Protein levels over embryoid body differentiation of human iPSCs, with and without SBDS knockdown (1 to 344 of 1379)

Human hi12 iPSCs were differentiated into embryoid bodies and sampled before induction and at days 3, 6 and 9. At several stages, parallel cultures received either an siRNA against SBDS or a scrambled control siRNA. SBDS is a ribosome maturation factor that helps release eIF6 from the large subunit so that mature ribosomes can form. Its loss causes Shwachman-Diamond syndrome. For the day 9 siRNA groups, plated embryoid bodies were transfected at day 6 in a different basal medium, so they differ from the untreated day 9 sample in more than the siRNA.

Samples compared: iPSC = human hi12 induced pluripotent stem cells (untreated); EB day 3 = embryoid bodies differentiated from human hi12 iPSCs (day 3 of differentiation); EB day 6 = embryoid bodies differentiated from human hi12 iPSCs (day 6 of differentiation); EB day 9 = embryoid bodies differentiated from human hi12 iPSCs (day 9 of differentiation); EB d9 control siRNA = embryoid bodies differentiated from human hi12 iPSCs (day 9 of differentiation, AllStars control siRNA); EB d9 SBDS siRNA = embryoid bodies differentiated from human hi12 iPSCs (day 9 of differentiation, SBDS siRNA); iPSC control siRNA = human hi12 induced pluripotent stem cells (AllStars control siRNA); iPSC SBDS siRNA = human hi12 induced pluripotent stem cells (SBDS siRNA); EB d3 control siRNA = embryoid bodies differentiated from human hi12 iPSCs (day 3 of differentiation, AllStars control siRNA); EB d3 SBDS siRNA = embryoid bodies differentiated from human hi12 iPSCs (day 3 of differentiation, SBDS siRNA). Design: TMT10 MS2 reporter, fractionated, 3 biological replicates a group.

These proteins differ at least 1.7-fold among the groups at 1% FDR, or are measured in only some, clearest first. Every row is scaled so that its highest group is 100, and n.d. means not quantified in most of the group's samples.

gene name,name,iPSC,EB day 3,EB day 6,EB day 9,EB d9 control siRNA,EB d9 SBDS siRNA,iPSC control siRNA,iPSC SBDS siRNA,EB d3 control siRNA,EB d3 SBDS siRNA
AHNAK,Neuroblast differentiation-associated protein AHNAK,10,11,38,84,95,100,9,11,10,10
FN1,Fibronectin,13,13,33,67,100,87,12,13,13,13
SERPINE1,Plasminogen activator inhibitor 1,11,12,50,69,91,100,9,11,13,12
ANXA1,Annexin A1,12,11,40,69,76,100,11,13,10,11
EMILIN2,EMILIN-2,13,13,50,75,94,100,11,13,13,13
WLS,Protein wntless homolog,9,10,15,87,100,67,9,10,10,11
AMER2,APC membrane recruitment protein 2,9,11,25,100,86,56,9,9,9,10
CALD1,Caldesmon,23,15,56,82,83,100,23,25,15,15
HAPLN1,Hyaluronan and proteoglycan link protein 1,14,14,21,100,95,65,14,15,15,15
VIM,Vimentin,16,13,51,69,77,100,14,17,13,13
UPP1,Uridine phosphorylase 1,13,14,41,60,68,100,12,15,15,14
TAGLN,Transgelin,27,16,66,91,83,100,28,30,16,16
FBN2,Fibrillin-2,18,17,35,73,100,77,16,18,17,17
TPM2,Beta tropomyosin isoform,17,14,30,39,44,100,16,18,14,14
COL3A1,Collagen alpha-1(III) chain,15,15,29,40,72,100,13,14,14,15
COL5A1,Collagen alpha-1(V) chain,17,19,42,62,80,100,15,18,18,17
AQP1,Aquaporin-1,7,8,9,36,57,100,4,8,8,9
ANXA3,Annexin A3,20,12,46,85,97,100,19,20,12,12
TBX3/TBX2,T-box transcription factor TBX3,9,11,23,100,86,60,8,9,9,11
TNC,Tenascin,19,19,41,83,100,87,19,20,19,19
COL11A1,Collagen alpha-1(XI) chain,20,21,52,68,73,100,19,22,18,19
FLNC,Filamin-C,16,16,52,74,77,100,16,18,16,15
ANXA2/ANXA2P2,Annexin A2,23,19,62,78,85,100,24,25,19,19
LCP1,Plastin-2,17,14,38,71,85,100,16,18,13,13
CAV1,Caveolin-1,19,16,49,67,68,100,22,23,17,18
EPS8L2,Epidermal growth factor receptor kinase substrate 8-like protein 2,18,18,38,77,82,100,19,20,18,18
TACSTD2,Tumor-associated calcium signal transducer 2,12,12,15,100,76,48,11,11,11,10
TAGLN2,Transgelin-2,24,19,54,88,84,100,23,25,19,19
TPM1,Tropomyosin 1,23,17,38,48,54,100,22,24,16,16
S100A10,Protein S100-A10,22,17,47,80,87,100,23,22,17,16
AHNAK2,Protein AHNAK2,21,22,39,87,97,100,21,22,20,21
NNMT,Nicotinamide N-methyltransferase,13,15,25,55,63,100,11,14,14,14
NT5E,5'-nucleotidase,15,19,50,100,74,93,14,14,14,14
DDC,Aromatic-L-amino-acid decarboxylase,9,12,100,12,10,10,9,8,10,9
PALLD,Palladin,24,22,53,80,91,100,24,25,21,21
LRP2,Low-density lipoprotein receptor-related protein 2,20,20,24,97,100,59,20,20,19,19
PLAU,Urokinase-type plasminogen activator,20,23,43,68,93,100,21,22,20,20
CXCL14,C-X-C motif chemokine 14,22,19,39,66,77,100,22,23,19,19
SERPINB9,Serpin B9,22,19,56,97,97,100,23,24,18,18
PNMA2,Paraneoplastic antigen Ma2,14,17,45,83,78,100,16,15,13,13
SFN,14-3-3 protein sigma,21,20,44,76,81,100,19,21,26,20
AFAP1L2,Actin filament-associated protein 1-like 2,27,22,44,96,98,100,28,29,22,22
AFM,Afamin,100,39,27,21,20,20,61,37,40,38
THBS1,Thrombospondin-1,27,23,78,75,100,90,29,30,23,23
INA,Alpha-internexin,26,18,57,62,73,100,25,25,17,18
CLEC3B,Tetranectin,13,15,100,70,76,56,12,13,15,14
MYL9,Myosin regulatory light polypeptide 9,30,19,61,72,84,100,30,31,18,18
KRT8,"Keratin, type II cytoskeletal 8",23,24,34,100,85,79,24,25,23,23
MAP1B,Microtubule-associated protein 1B,30,23,54,67,74,100,32,32,23,24
KRT18,"Keratin, type I cytoskeletal 18",26,25,37,100,90,90,26,27,25,25
NEXN,Nexilin,29,26,57,80,78,100,28,29,24,24
CDH2,Cadherin-2,26,22,55,68,80,100,27,29,22,22
CSRP1,Cysteine and glycine-rich protein 1,27,17,52,77,81,100,26,28,19,20
MYOF,Myoferlin,20,20,40,84,93,100,20,21,20,20
HPGD,15-hydroxyprostaglandin dehydrogenase [NAD(+)],23,24,29,100,98,74,21,22,22,23
DGKA,Diacylglycerol kinase alpha,26,24,46,77,84,100,27,27,23,23
CAMK2D,Calcium/calmodulin-dependent protein kinase type II subunit delta,20,19,43,84,81,100,20,21,18,19
NES,Nestin,34,24,70,72,85,100,38,39,26,26
OLFML3,Olfactomedin-like protein 3,32,30,57,88,100,83,28,29,25,26
KRT19,"Keratin, type I cytoskeletal 19",28,27,38,95,100,79,27,28,26,26
ARRB1,Beta-arrestin-1,29,26,39,98,92,100,28,30,28,28
CCN2,CCN family member 2,26,26,73,82,84,100,29,32,26,27
LMNA,Prelamin-A/C,20,18,46,71,82,100,22,23,18,18
ABLIM1,Actin-binding LIM protein 1,26,26,50,80,82,100,24,26,23,24
POSTN,Periostin,21,31,81,97,87,100,19,21,23,25
STOM,Stomatin,25,28,42,100,77,42,25,26,28,28
TPM4,Tropomyosin alpha-4 chain,22,21,29,38,45,100,20,22,20,19
FOSL1,Fos-related antigen 1,10,10,26,43,67,100,11,12,10,10
KRT7,"Keratin, type II cytoskeletal 7",27,26,32,91,100,74,25,25,24,23
PPL,Periplakin,28,28,56,93,93,100,29,29,26,27
MRGPRF,Mas-related G-protein coupled receptor member F,16,15,46,68,73,100,16,15,17,16
SPP1,Osteopontin,20,26,51,63,73,100,21,22,26,27
TFPI,Tissue factor pathway inhibitor,17,18,31,72,100,81,18,19,16,19
DSP,Desmoplakin,30,30,42,99,100,85,29,29,27,27
NPTX1,Neuronal pentraxin-1,100,55,26,26,28,29,89,96,53,53
DOCK9,,31,26,34,100,95,77,28,30,26,26
MSX2,Homeobox protein MSX-2,20,21,34,100,82,62,20,20,19,19
MCAM,Cell surface glycoprotein MUC18,24,24,64,81,80,100,24,26,24,24
TGM2,Protein-glutamine gamma-glutamyltransferase 2,20,18,30,63,67,100,16,18,17,17
TFPI2,Tissue factor pathway inhibitor 2,17,19,74,48,66,100,19,19,21,19
NIBAN1,Protein Niban 1,28,27,44,63,69,100,30,31,29,28
GREM1,Gremlin-1,17,19,46,62,69,100,17,20,19,20
COLEC12,Collectin-12,25,29,38,96,100,81,24,26,25,26
PTN,Pleiotrophin,33,26,51,76,100,94,40,40,31,29
IGFBP7,Insulin-like growth factor-binding protein 7,18,20,32,89,100,91,18,19,19,19
AZGP1,Zinc-alpha-2-glycoprotein,100,30,23,21,23,19,46,26,28,29
LGALS3,Galectin-3,35,30,72,100,97,100,36,37,29,29
EPHA2,Ephrin type-A receptor 2,28,28,47,68,79,100,30,32,30,31
CD44,CD44 antigen,18,19,45,65,75,100,18,20,18,19
CTSV,Cathepsin L2,30,32,48,100,81,57,28,28,31,31
CADM1,Cell adhesion molecule 1,28,22,51,73,80,100,27,28,22,24
ALCAM,CD166 antigen,36,28,72,77,80,100,37,37,29,29
PDLIM7,PDZ and LIM domain protein 7,29,27,66,75,77,100,31,32,28,28
GLIPR2,Golgi-associated plant pathogenesis-related protein 1,29,29,100,86,79,84,29,29,27,28
ERICH5,Glutamate-rich protein 5,19,19,39,53,64,100,19,20,17,19
GFRA1,GDNF family receptor alpha-1,20,19,53,66,81,100,19,20,17,18
IFI16,Gamma-interferon-inducible protein 16,21,22,40,100,73,53,21,21,20,19
ACADL,"Long-chain specific acyl-CoA dehydrogenase, mitochondrial",26,24,46,100,85,96,26,28,27,28
TGFB1I1,Transforming growth factor beta-1-induced transcript 1 protein,22,21,49,66,77,100,21,24,20,21
IGFBP3,Insulin-like growth factor-binding protein 3,26,29,39,83,100,81,24,27,24,25
THSD7A,Thrombospondin type-1 domain-containing protein 7A,18,19,27,49,77,100,18,17,19,18
EMP3,Epithelial membrane protein 3,24,22,45,68,79,100,27,28,19,22
MYL6,Myosin light polypeptide 6,22,23,34,39,44,100,21,23,21,22
GATA2,Endothelial transcription factor GATA-2,14,14,56,100,100,71,19,15,17,16
CNN1,Calponin-1,21,18,57,74,82,100,22,24,18,17
CAVIN1,Caveolae-associated protein 1,25,26,65,76,75,100,27,28,22,23
NRP2,Neuropilin-2,30,31,59,70,79,100,33,34,30,31
NAV3,Neuron navigator 3,17,16,36,53,70,100,16,17,15,15
SERPINA3,Alpha-1-antichymotrypsin,100,55,24,18,16,16,56,30,45,46
TES,Testin,39,29,51,73,80,100,38,39,28,29
KLKB1,Plasma kallikrein,16,18,100,66,67,63,14,14,15,16
ERRFI1,ERBB receptor feedback inhibitor 1,30,32,56,83,95,100,31,31,35,37
SLCO2A1,Solute carrier organic anion transporter family member 2A1,21,25,30,83,100,71,20,18,23,27
ARHGAP29,Rho GTPase-activating protein 29,26,23,31,97,100,78,25,26,24,24
COL5A2,Collagen alpha-2(V) chain,29,27,46,70,87,100,29,30,24,24
HSPB8,Heat shock protein beta-8,30,28,46,78,87,100,30,30,25,25
SLC38A2,Sodium-coupled neutral amino acid symporter 2,34,29,53,71,78,100,41,42,39,39
COCH,Cochlin,29,24,100,86,68,53,25,23,22,22
LGALS1,Galectin-1,34,27,74,90,80,100,31,34,23,23
KLHL15,Kelch-like protein 15,15,18,42,79,89,100,20,17,15,16
IGF2,Insulin-like growth factor 2,8,10,54,56,72,100,8,9,10,14
GSTO1,Glutathione S-transferase omega-1,42,33,52,100,96,90,42,41,32,31
WNK4,Serine/threonine-protein kinase WNK4,29,31,55,72,74,100,29,32,28,28
CES1,Liver carboxylesterase 1,34,32,57,89,83,100,36,36,32,32
ANXA4,Annexin A4,33,36,55,88,98,100,34,33,33,33
UBE2J1,Ubiquitin-conjugating enzyme E2 J1,34,31,55,100,95,90,33,33,33,31
VCL,Vinculin,47,31,68,82,90,100,48,49,32,32
COL1A1,Collagen alpha-1(I) chain,26,21,74,64,83,100,25,25,20,20
TRIM22,E3 ubiquitin-protein ligase TRIM22,32,27,51,74,77,100,33,34,29,29
PDLIM2,PDZ and LIM domain protein 2,37,34,56,91,90,100,38,38,31,32
WNT5A/WNT5B,Protein Wnt-5a,24,28,64,84,100,91,24,25,28,27
PDLIM5,PDZ and LIM domain protein 5,49,31,76,83,91,100,49,49,33,34
PSTPIP2,Proline-serine-threonine phosphatase-interacting protein 2,28,28,52,95,90,100,26,28,26,25
PRSS23,Serine protease 23,30,33,46,81,92,100,31,31,33,34
SLC1A4,Neutral amino acid transporter A,24,25,53,66,70,100,24,25,25,24
CLDN10,Claudin-10,27,26,35,100,67,50,26,28,26,25
COL6A3,Collagen alpha-3(VI) chain,25,23,35,65,95,100,26,26,22,22
DNMT3B,DNA (cytosine-5)-methyltransferase 3B,67,93,62,35,34,32,67,68,100,97
ZNF600,Zinc finger protein 600,18,100,21,31,22,23,19,19,52,18
ARHGAP10,Rho GTPase-activating protein 10,35,34,59,90,93,100,37,38,33,33
K7EQZ3,Kunitz-type protease inhibitor 2,27,26,38,48,58,100,26,25,20,20
SLC7A11,Cystine/glutamate transporter,34,30,57,71,81,100,39,38,33,34
FTL,Ferritin light chain,93,90,52,39,30,30,73,77,92,100
SOCS2,Suppressor of cytokine signaling 2,24,25,54,73,75,100,24,26,25,24
PEA15,Astrocytic phosphoprotein PEA-15,25,25,31,38,45,100,27,28,23,23
SERPINF1,Pigment epithelium-derived factor,28,38,100,66,24,18,24,22,37,41
SDC2,Syndecan-2,47,32,86,81,82,100,51,51,33,33
S100A6,Protein S100-A6,19,22,37,48,46,100,15,18,20,20
PLIN2,Perilipin-2,27,67,76,100,70,50,25,26,42,39
CER1,Cerberus,23,23,45,66,100,83,23,26,22,21
INS/INS-IGF2,Insulin,53,78,15,11,12,11,64,60,100,84
SERPINB8,Serpin B8,29,28,47,70,79,100,33,31,27,29
FBN1,Fibrillin-1,38,35,58,72,98,100,34,35,30,31
S100A11,Protein S100-A11,36,26,42,93,100,93,34,36,27,28
P4HA2,Prolyl 4-hydroxylase subunit alpha-2,37,45,51,69,88,100,37,37,32,34
FOSL2,Fos-related antigen 2,24,27,53,69,89,100,27,20,25,24
COL12A1,Collagen alpha-1(XII) chain,31,27,62,59,91,100,33,35,27,27
SPARC,SPARC,32,32,54,60,74,100,31,32,33,33
EFEMP1,EGF-containing fibulin-like extracellular matrix protein 1,29,33,71,92,100,82,26,27,30,30
GDF15,Growth/differentiation factor 15,27,28,51,68,87,100,29,30,27,29
HRC,Sarcoplasmic reticulum histidine-rich calcium-binding protein,100,88,39,40,33,24,91,89,65,63
DENND2C,DENN domain-containing protein 2C,23,28,42,73,85,100,28,31,30,25
CAPN2,Calpain-2 catalytic subunit,23,28,55,76,88,100,24,25,27,26
SAMD4A,Protein Smaug homolog 1,34,31,60,81,88,100,36,35,29,26
PRTG,Protogenin,21,23,33,100,98,63,22,22,22,21
CAVIN3,Caveolae-associated protein 3,32,29,59,69,77,100,35,36,30,29
MT1E,Metallothionein-1E,64,32,47,62,72,100,58,56,30,33
EPS15,Epidermal growth factor receptor substrate 15,42,34,65,87,88,100,42,43,34,35
DES,Desmin,62,31,51,42,38,37,97,100,27,30
MYL4,Myosin light chain 4,12,13,33,47,67,100,11,13,12,12
SHTN1,Shootin-1,43,36,60,84,92,100,45,47,34,36
TNRC18,Trinucleotide repeat-containing gene 18 protein,44,100,38,46,34,35,34,45,22,43
ELMO1,Engulfment and cell motility protein 1,40,39,55,95,100,96,39,39,35,36
CA2,Carbonic anhydrase 2,39,35,63,93,100,93,40,41,37,38
LPP,Lipoma-preferred partner,44,34,60,80,88,100,45,46,35,36
FBLN1,Fibulin-1,36,31,60,100,100,72,36,37,35,35
CLIC6,Chloride intracellular channel protein 6,40,34,66,96,91,100,40,41,29,29
HABP2,Factor VII-activating protease,26,31,73,99,90,100,26,25,29,32
SLC7A2,Cationic amino acid transporter 2,28,32,33,100,95,58,30,30,28,31
ITGA2,Integrin alpha-2,42,34,49,78,87,100,40,40,36,35
FUT8,"Alpha-(1,6)-fucosyltransferase",35,42,48,98,100,75,36,37,43,42
CDC42EP3,Cdc42 effector protein 3,23,20,57,61,76,100,20,22,21,23
SLC2A3/SLC2A14,"Solute carrier family 2, facilitated glucose transporter member 3",36,40,37,100,98,81,37,38,38,38
CYGB,Cytoglobin,25,30,77,100,69,81,26,27,29,29
PLTP,Phospholipid transfer protein,34,39,100,79,76,66,30,31,38,39
GSKIP,GSK3B-interacting protein,17,23,23,25,32,100,19,21,21,22
MACROH2A2,Core histone macro-H2A.2,30,43,56,98,100,76,26,28,38,37
PALM2AKAP2,PALM2-AKAP2 fusion protein,43,36,70,94,100,96,44,45,37,37
FLRT3,Leucine-rich repeat transmembrane protein FLRT3,24,25,51,100,97,85,23,23,25,24
SERPINB6,Serpin B6,49,37,65,87,86,100,48,48,35,36
CDCA7,Cell division cycle-associated protein 7,60,87,60,44,39,34,60,60,100,96
TACC1,Transforming acidic coiled-coil-containing protein 1,40,36,56,100,93,94,40,42,37,37
CAP2,Adenylyl cyclase-associated protein 2,45,38,59,83,94,100,45,46,35,36
ATP2B4,Plasma membrane calcium-transporting ATPase 4,37,38,49,100,95,84,36,38,38,37
ORM2,Alpha-1-acid glycoprotein 2,100,26,17,17,15,15,46,24,27,25
PRODH,"Proline dehydrogenase 1, mitochondrial",35,45,78,85,88,100,39,42,44,44
ITGA3,Integrin alpha-3,36,33,49,75,88,100,40,42,33,33
IKBIP,Inhibitor of nuclear factor kappa-B kinase-interacting protein,36,40,49,77,86,100,37,38,37,37
SORBS2,Sorbin and SH3 domain containing 2,46,35,46,81,85,100,43,44,33,34
ITGAV,Integrin alpha-V,43,36,56,86,84,100,43,45,38,38
PLEC,Plectin,41,37,57,77,86,100,41,41,36,36
OGN,Mimecan,24,41,89,79,87,100,24,24,26,32
NEDD4,E3 ubiquitin-protein ligase NEDD4,45,32,58,68,75,100,45,47,30,33
CA3,Carbonic anhydrase 3,30,27,51,94,100,76,29,33,24,23
CRIP1,Cysteine-rich protein 1,29,27,100,95,78,71,29,30,26,27
CCN1,CCN family member 1,36,33,98,77,76,100,43,47,34,35
TNFRSF12A,Tumor necrosis factor receptor superfamily member 12A,21,23,58,68,79,100,23,23,31,29
ANXA5,Annexin A5,45,37,60,81,90,100,46,47,38,36
PCDH1,Protocadherin-1,75,81,60,37,37,34,72,70,100,99
HSD11B2,11-beta-hydroxysteroid dehydrogenase type 2,76,85,33,38,34,29,70,73,100,92
COL1A2,Collagen alpha-2(I) chain,30,28,66,80,98,100,26,26,25,24
RAB31,Ras-related protein Rab-31,39,37,53,83,97,100,39,40,38,38
ACTN1,Alpha-actinin-1,43,36,63,76,86,100,45,45,37,38
CAST,Calpastatin,49,38,64,97,96,100,48,50,37,39
HPCAL1/HPCA,Hippocalcin-like protein 1,32,32,85,82,83,100,33,33,31,32
DDAH1,"N(G),N(G)-dimethylarginine dimethylaminohydrolase 1",46,34,57,81,89,100,46,46,33,33
NRCAM,Neuronal cell adhesion molecule,30,27,87,66,76,100,28,28,25,26
COTL1,Coactosin-like protein,46,30,65,82,88,100,45,44,29,29
NTS,Neurotensin/neuromedin N,41,36,75,100,86,95,44,45,39,39
MAPK6,Mitogen-activated protein kinase 6,99,44,40,33,32,31,99,100,32,37
CDH11,Cadherin-11,37,36,68,72,92,100,39,36,34,35
CDC42EP1,Cdc42 effector protein 1,28,28,61,80,82,100,29,30,27,29
CAMKV,CaM kinase-like vesicle-associated protein,93,100,67,44,39,37,88,88,99,100
SLC16A3,Monocarboxylate transporter 4,31,71,44,100,98,96,30,31,31,30
ADGRL4,Adhesion G protein-coupled receptor L4,21,23,39,67,80,100,21,21,22,22
PXN,Paxillin,51,37,62,84,92,100,54,56,38,39
ITM2B,Integral membrane protein 2B,39,38,70,84,83,100,39,39,41,40
ZNF185,Zinc finger protein 185,61,44,75,100,89,89,60,60,37,37
SFRP2,Secreted frizzled-related protein 2,85,100,49,43,41,35,76,75,97,93
ADAM9,Disintegrin and metalloproteinase domain-containing protein 9,39,33,49,73,79,100,39,41,32,34
SPAG1,Sperm-associated antigen 1,25,23,62,83,87,100,26,28,24,26
MBNL1,Muscleblind-like protein 1,32,28,57,69,67,100,31,32,30,30
SFRP1,Secreted frizzled-related protein 1,76,76,100,41,39,35,81,77,68,69
LUM,Lumican,44,29,28,80,100,72,33,28,29,28
FIGNL2,Fidgetin-like protein 2,33,33,75,100,99,77,30,32,36,35
PRR5L,Proline-rich protein 5-like,34,31,62,69,84,100,34,36,31,33
COMP,Cartilage oligomeric matrix protein,30,29,100,75,80,84,26,24,29,30
NDRG1,Protein NDRG1,39,35,47,76,100,99,40,41,33,36
TXN2,"Thioredoxin, mitochondrial",33,40,42,39,47,100,31,33,39,38
LTBP1,Latent-transforming growth factor beta-binding protein 1,38,47,60,86,100,79,38,38,46,46
ACTN4,Alpha-actinin-4,47,38,64,84,91,100,48,48,38,38
KIAA1217,Sickle tail protein homolog,43,39,50,89,100,90,44,45,40,39
ENPEP,Glutamyl aminopeptidase,28,26,36,93,100,79,30,28,26,27
HERC4,Probable E3 ubiquitin-protein ligase HERC4,38,37,59,73,87,100,39,40,33,33
PARVA,Alpha-parvin,43,35,58,83,90,100,45,45,35,36
PRNP,Major prion protein,26,24,44,65,78,100,23,26,24,26
SNCG,Gamma-synuclein,100,90,56,39,39,39,86,81,82,84
PLS3,Plastin-3,50,39,72,86,94,100,52,54,38,38
MRPS27,Small ribosomal subunit protein mS27,100,57,37,33,32,32,65,49,58,57
ESPN,Espin,100,61,38,39,35,30,84,76,53,56
MAP2,Microtubule-associated protein 2,52,39,72,74,81,100,52,53,37,39
FOXI3/FOXI2/FOXI1,Forkhead box protein I3,39,41,100,94,70,59,38,37,36,36
TMPRSS11E,Transmembrane protease serine 11E,31,28,42,80,93,100,29,28,28,28
TOM1L2,TOM1-like protein 2,33,39,54,98,92,100,36,36,36,40
VAT1L,Synaptic vesicle membrane protein VAT-1 homolog-like,40,47,97,86,95,100,42,42,48,46
RRAS,Ras-related protein R-Ras,58,48,72,96,96,100,63,65,38,40
GNA14,Guanine nucleotide-binding protein subunit alpha-14,35,34,50,67,81,100,36,37,34,35
SEMG1/SEMG2,Semenogelin-1,9,7,46,65,72,100,9,11,6,7
PDLIM3,PDZ and LIM domain protein 3,39,32,52,79,96,100,40,38,29,30
FLNB,Filamin-B,47,40,67,88,92,100,46,46,39,40
SYT2,Synaptotagmin-2,67,77,60,42,39,37,71,71,100,96
ASS1,Argininosuccinate synthase,60,40,91,100,84,84,66,63,38,41
PPP1R18,Phostensin,43,39,67,81,86,100,44,44,41,42
FREM2,FRAS1-related extracellular matrix protein 2,45,42,38,86,100,58,42,43,40,40
FABP5,Fatty acid-binding protein 5,49,39,77,100,89,96,51,51,46,45
SLFN5,Schlafen family member 5,37,34,56,84,92,100,38,38,33,34
ISL1,Insulin gene enhancer protein ISL-1,23,30,45,100,78,50,28,25,27,29
SVIL,Supervillin,34,31,49,79,90,100,34,35,32,32
ADAMTSL4,ADAMTS-like protein 4,31,38,53,91,100,90,30,32,33,34
NHSL1,NHS-like protein 1,46,36,58,74,86,100,47,47,38,37
RPS6KA3,Ribosomal protein S6 kinase alpha-3,42,40,60,78,91,100,42,41,38,37
PYGB,"Glycogen phosphorylase, brain form",44,40,66,81,80,100,43,44,39,39
PKP2,Plakophilin-2,49,40,55,95,100,94,52,52,40,41
SLC7A5,Large neutral amino acids transporter small subunit 1,68,39,66,79,88,100,73,74,40,42
USP54,Ubiquitin carboxyl-terminal hydrolase 54,35,39,64,69,84,100,35,36,42,40
WARS1,"Tryptophan--tRNA ligase, cytoplasmic",50,38,65,73,82,100,54,53,40,40
DAB2,Disabled homolog 2,32,26,49,100,98,92,31,31,28,29
CCBE1,Collagen and calcium-binding EGF domain-containing protein 1,13,13,14,87,100,53,13,13,14,15
RFTN1,Raftlin,38,32,65,81,87,100,41,40,32,33
SCHIP1/IQCJ-SCHIP1,Schwannomin-interacting protein 1,43,36,71,75,78,100,41,43,35,37
ACTC1,"Actin, alpha cardiac muscle 1",44,42,70,86,91,100,45,46,41,41
DGKH,Diacylglycerol kinase eta,29,33,47,70,85,100,32,31,35,37
TPM1,,23,22,46,63,61,100,26,25,20,22
MYH9,Myosin-9,44,43,64,88,90,100,45,45,41,41
F3,Tissue factor,29,26,55,69,74,100,28,28,22,23
LAMB1,Laminin subunit beta-1,43,42,74,94,100,94,46,48,42,42
TIMP2,Metalloproteinase inhibitor 2,36,38,79,76,91,100,36,35,40,40
ANK1,Ankyrin-1,52,44,48,86,87,100,50,50,40,42
NRXN1,Neurexin-1,42,39,49,43,78,100,40,41,36,36
FBLN2,Fibulin-2,44,43,61,83,100,96,45,45,40,41
LEFTY1,Left-right determination factor 1,79,62,41,37,37,37,94,100,69,69
VSNL1,Visinin-like protein 1,100,60,38,57,55,64,90,91,68,70
HGFAC,Hepatocyte growth factor activator serine protease,25,27,100,80,83,77,24,23,26,26
ANTXR2,Anthrax toxin receptor 2,37,27,50,72,90,100,37,36,30,29
PADI2,Protein-arginine deiminase type-2,29,31,41,84,88,100,31,31,25,27
CHST2,Carbohydrate sulfotransferase 2,35,36,42,89,88,100,33,35,35,35
OSBPL9,Oxysterol-binding protein-related protein 9,44,43,61,91,92,100,45,47,42,43
CRIP2,Cysteine-rich protein 2,42,35,100,73,80,73,41,43,35,35
P3H2,Prolyl 3-hydroxylase 2,44,63,72,82,96,100,41,40,47,47
IDO1,"Indoleamine 2,3-dioxygenase 1",79,92,58,34,33,31,82,76,96,100
CMBL,Carboxymethylenebutenolidase homolog,47,38,45,77,86,100,46,47,36,36
H1-3,Histone H1.3,79,98,56,62,51,39,70,70,100,89
EGFR,Epidermal growth factor receptor,43,42,66,89,100,99,44,45,44,46
PTP4A1,Protein tyrosine phosphatase type IVA 1,31,41,65,76,80,100,35,35,51,49
ZMAT3,Zinc finger matrin-type protein 3,31,27,56,77,87,100,32,38,28,30
SHB,SH2 domain-containing adapter protein B,45,39,84,92,95,100,44,47,38,40
RHOB,Rho-related GTP-binding protein RhoB,43,41,75,89,100,100,45,47,41,40
DNMBP,Dynamin-binding protein,46,42,65,84,91,100,47,48,43,44
NPNT,Nephronectin,20,25,33,66,100,85,21,19,23,24
MMP2,72 kDa type IV collagenase,30,39,84,85,99,100,27,29,39,35
PPP1R2/PPP1R2B,Protein phosphatase inhibitor 2,51,39,53,73,86,100,48,51,40,39
CD47,Leukocyte surface antigen CD47,42,45,58,86,90,100,44,45,44,43
CD177,CD177 antigen,24,30,23,100,50,51,23,27,28,30
ATP1B2,Sodium/potassium-transporting ATPase subunit beta-2,72,100,64,43,36,31,69,69,88,84
FHL2,Four and a half LIM domains protein 2,49,41,73,86,90,100,50,52,46,44
ST14,Suppressor of tumorigenicity 14 protein,46,42,56,86,100,100,45,48,46,47
PDLIM1,PDZ and LIM domain protein 1,56,41,66,90,90,100,58,57,43,43
MYL3,Myosin light chain 3,23,28,43,59,51,100,25,23,24,25
HSPB1,Heat shock protein beta-1,50,52,73,84,85,100,51,51,41,40
RAB3C,Ras-related protein Rab-3C,98,98,69,48,45,40,99,100,87,85
MAGEA4,Melanoma-associated antigen 4,31,26,100,18,21,20,31,30,24,23
CHMP4C,Charged multivesicular body protein 4c,36,26,43,85,89,100,39,40,27,30
THBS3,Thrombospondin-3,29,25,66,79,100,91,30,30,22,22
SLC35F6,Solute carrier family 35 member F6,38,47,60,73,85,100,38,39,48,51
ZYX,Zyxin,54,40,71,80,85,100,55,57,47,47
CDH13,Cadherin-13,23,20,45,100,75,94,20,21,21,22
FTH1,Ferritin heavy chain,100,71,27,27,24,32,65,69,62,71
TGFBI,Transforming growth factor-beta-induced protein ig-h3,25,33,62,80,100,89,26,27,30,31
CDH6,Cadherin-6,35,40,93,100,86,93,33,36,34,37
ORM1,Alpha-1-acid glycoprotein 1,100,33,31,26,25,29,59,34,36,37
CCDC50,Coiled-coil domain-containing protein 50,52,41,72,94,82,100,49,49,44,43
JUN,Transcription factor Jun,33,46,62,73,91,100,33,37,43,44
PTPRM,Receptor-type tyrosine-protein phosphatase mu,38,37,60,100,100,97,39,43,38,35
SMS,Spermine synthase,54,44,70,81,90,100,57,56,42,43
LIMA1,LIM domain and actin-binding protein 1,61,43,77,96,100,98,62,62,45,46
MFGE8,Lactadherin,66,100,68,47,43,43,67,66,95,90
SYN3,Synapsin-3,94,53,54,33,25,22,99,100,39,40
SEMA7A,Semaphorin-7A,43,46,72,78,95,100,45,45,48,49
SPON1,Spondin-1,44,37,70,100,91,92,46,47,34,36
CDCP1,CUB domain-containing protein 1,43,44,63,79,87,100,43,42,45,45
TNFRSF10A,Tumor necrosis factor receptor superfamily member 10A,45,37,53,80,73,100,47,46,41,40
NUCB2,Nucleobindin-2,26,31,36,34,40,100,26,27,27,27
OPTN,Optineurin,58,47,69,92,95,100,58,58,42,44
CLU,Clusterin,42,73,100,50,46,41,43,44,61,62

Mesenchymal and extracellular matrix proteins rise steadily from day 3 to day 9. These include fibronectin, vimentin, caldesmon, transgelin, several collagens, tenascin, annexins and SERPINE1. Many of them are highest in the day 9 SBDS-knockdown embryoid bodies. The pluripotency-associated protein L1TD1 declines only moderately over the nine days, consistent with a mixed and partly undifferentiated population.